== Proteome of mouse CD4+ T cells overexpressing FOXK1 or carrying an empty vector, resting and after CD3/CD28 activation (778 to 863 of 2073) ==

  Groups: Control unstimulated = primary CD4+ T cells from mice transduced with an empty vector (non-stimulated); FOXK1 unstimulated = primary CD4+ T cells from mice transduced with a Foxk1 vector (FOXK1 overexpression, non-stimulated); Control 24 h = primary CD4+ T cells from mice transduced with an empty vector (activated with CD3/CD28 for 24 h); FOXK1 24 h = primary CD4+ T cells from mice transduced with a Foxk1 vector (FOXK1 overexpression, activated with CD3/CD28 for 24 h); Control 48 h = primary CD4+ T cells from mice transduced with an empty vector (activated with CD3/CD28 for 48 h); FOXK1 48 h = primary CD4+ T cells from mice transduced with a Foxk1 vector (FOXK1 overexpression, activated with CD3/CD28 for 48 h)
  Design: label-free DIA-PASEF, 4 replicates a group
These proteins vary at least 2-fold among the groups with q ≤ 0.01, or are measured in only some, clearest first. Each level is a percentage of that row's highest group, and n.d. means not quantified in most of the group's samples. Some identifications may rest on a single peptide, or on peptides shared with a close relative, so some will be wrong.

gene_name,description,Control unstimulated,FOXK1 unstimulated,Control 24 h,FOXK1 24 h,Control 48 h,FOXK1 48 h
Mat2b,Methionine adenosyltransferase 2 subunit beta,100,91,69,56,49,41
Mgarp,Protein MGARP,100,96,65,49,38,29
Clic1,Chloride intracellular channel protein 1,100,86,56,49,46,48
Mmgt1,ER membrane protein complex subunit 5,28,28,59,69,79,100
Znf740,Zinc finger protein 740,100,68,68,37,56,38
Dhodh,"Dihydroorotate dehydrogenase (quinone), mitochondrial",49,53,84,78,100,86
Sec24d,"Sec24 related gene family, member D (S. cerevisiae)",35,50,46,72,78,100
Pcyox1l,Prenylcysteine oxidase 1-like,39,47,63,75,94,100
Tesc,Calcineurin B homologous protein 3,100,73,68,59,53,38
Slc28a2,Sodium/nucleoside cotransporter 2,100,86,80,54,53,38
Stbd1,Starch-binding domain-containing protein 1,n.d.,n.d.,n.d.,37,19,100
Timm23,Translocase of inner mitochondrial membrane 23,36,41,88,92,100,78
Wls,Protein wntless homolog,29,58,39,60,68,100
Ccs,Copper chaperone for superoxide dismutase,100,74,65,42,46,26
Bag2,BAG family molecular chaperone regulator 2,40,39,60,48,100,64
Coro1a,Coronin-1A,100,85,58,53,47,42
Pgm2,Phosphopentomutase,90,100,55,57,47,43
Mcrip1,Mapk-regulated corepressor-interacting protein 1,100,95,77,70,47,44
Ctsa,Carboxypeptidase,100,92,47,45,49,46
Tax1bp3,Tax1-binding protein 3,100,100,57,51,42,26
Gfm1,"Elongation factor G, mitochondrial",50,47,82,78,100,83
Mkln1,Muskelin,51,47,92,89,100,87
Khnyn,Protein KHNYN,92,100,45,43,40,41
Rnf149,E3 ubiquitin-protein ligase RNF149,n.d.,19,66,60,77,100
Mad2l1,Mitotic spindle assembly checkpoint protein MAD2A,100,87,61,44,42,34
Foxred2,FAD-dependent oxidoreductase domain-containing protein 2,17,39,56,73,86,100
Tigar,"Fructose-2,6-bisphosphatase TIGAR",42,46,66,91,87,100
Nmi,N-myc-interactor,100,71,76,52,68,44
B3galnt2,"UDP-GalNAc:beta-1,3-N-acetylgalactosaminyltransferase 2",21,19,40,52,77,100
Inpp1,Inositol polyphosphate 1-phosphatase,96,100,48,51,44,48
Pin1,Peptidyl-prolyl cis-trans isomerase NIMA-interacting 1,45,55,59,87,70,100
Gnptg,N-acetylglucosamine-1-phosphotransferase subunit gamma,52,39,77,69,100,87
Was,Actin nucleation-promoting factor WAS,100,84,58,52,49,49
Naxe,NAD(P)H-hydrate epimerase,100,94,57,57,42,48
Dock11,Dedicator of cytokinesis protein 11,100,92,65,56,52,48
Malt1,Mucosa-associated lymphoid tissue lymphoma translocation protein 1 homolog,100,80,89,51,86,49
Mien1,Migration and invasion enhancer 1,100,89,48,44,30,26
Nom1,Nucleolar MIF4G domain-containing protein 1,48,54,85,94,92,100
Spp1,Osteopontin,n.d.,n.d.,33,n.d.,100,25
Sri,Sorcin,100,77,62,46,47,31
Dbt,"Lipoamide acyltransferase component of branched-chain alpha-keto acid dehydrogenase complex, mitochondrial",48,47,76,77,91,100
Edrf1,Erythroid differentiation-related factor 1,39,45,73,85,82,100
Eomes,Eomesodermin homolog,n.d.,27,43,100,40,70
Mapk14,Mitogen-activated protein kinase 14,100,90,68,55,53,48
Nudt1,Oxidized purine nucleoside triphosphate hydrolase,43,36,82,78,100,81
H2-T23,"H-2 class I histocompatibility antigen, D-37 alpha chain",47,40,93,71,100,67
Cyb5b,Cytochrome b5 type B,46,43,75,72,100,86
Bcat1,"Branched-chain-amino-acid aminotransferase, cytosolic",44,48,97,98,100,90
Gsdmd,Gasdermin-D,100,77,66,50,67,43
Surf2,Surfeit locus protein 2,44,50,76,100,81,96
Znhit3,Zinc finger HIT domain-containing protein 3,39,42,76,85,95,100
Zbtb8os,Protein archease,100,86,57,54,51,42
Samd9l,Sterile alpha motif domain-containing protein 9-like,100,92,52,51,38,55
Mcrip2,MAPK regulated corepressor interacting protein 2,29,39,80,87,100,66
D17h6s53e,Uncharacterized protein C6orf47 homolog,40,37,62,68,81,100
Ptk2b,Protein-tyrosine kinase 2-beta,100,87,60,50,54,50
Cfap418,Cilia- and flagella-associated protein 418,37,75,34,70,49,100
G3bp2,Ras GTPase-activating protein-binding protein 2,49,49,86,92,97,100
Tor1b,Torsin-1B,37,40,73,77,100,80
Foxp1,Forkhead box protein P1,100,92,92,64,68,47
Tarbp1,tRNA (guanosine(18)-2'-O)-methyltransferase TARBP1,51,47,92,77,100,71
Cyrib,CYFIP-related Rac1 interactor B,93,100,56,65,49,58
H2bc3,Histone H2B type 1-B,60,100,42,14,13,9
Mindy2,Ubiquitin carboxyl-terminal hydrolase MINDY-2,95,100,34,49,35,60
Abt1,Activator of basal transcription 1,46,47,77,89,95,100
Fam234b,Protein FAM234B,30,38,53,70,91,100
Ada,Adenosine deaminase,100,98,49,51,52,50
Arrb2,Beta-arrestin-2,93,100,52,55,46,56
Jak1,Tyrosine-protein kinase,100,95,49,51,69,84
Clpb,Mitochondrial disaggregase,51,50,89,86,100,89
Nr2c2,Nuclear receptor subfamily 2 group C member 2,100,81,50,46,44,49
Ifi30,Gamma-interferon-inducible lysosomal thiol reductase,90,100,35,50,47,53
Nt5c3b,7-methylguanosine phosphate-specific 5'-nucleotidase,98,100,56,53,52,50
Smarca2,SWI/SNF-related matrix-associated actin-dependent regulator of chromatin subfamily A member 2,100,81,58,49,37,41
Abcb1b,ATP-dependent translocase ABCB1,48,54,73,67,100,88
Dhx58,ATP-dependent RNA helicase DHX58,100,96,45,46,42,49
Dgke,Diacylglycerol kinase epsilon,39,47,63,64,100,100
Nanp,N-acylneuraminate-9-phosphatase,84,100,54,62,48,51
Prex1,"Phosphatidylinositol 3,4,5-trisphosphate-dependent Rac exchanger 1 protein",81,100,48,51,50,55
Jpt1,Jupiter microtubule associated homolog 1,93,100,46,40,38,25
Elof1,Transcription elongation factor 1 homolog,25,44,51,70,72,100
Asb2,Ankyrin repeat and SOCS box protein 2,n.d.,n.d.,37,67,57,100
Nedd9,Enhancer of filamentation 1,47,54,51,85,43,100
Mbtps2,Membrane-bound transcription factor site-2 protease,40,28,63,60,100,76
Ssbp2,Single-stranded DNA-binding protein 2,100,92,73,70,47,30
Rsu1,Ras suppressor protein 1,100,87,59,53,44,43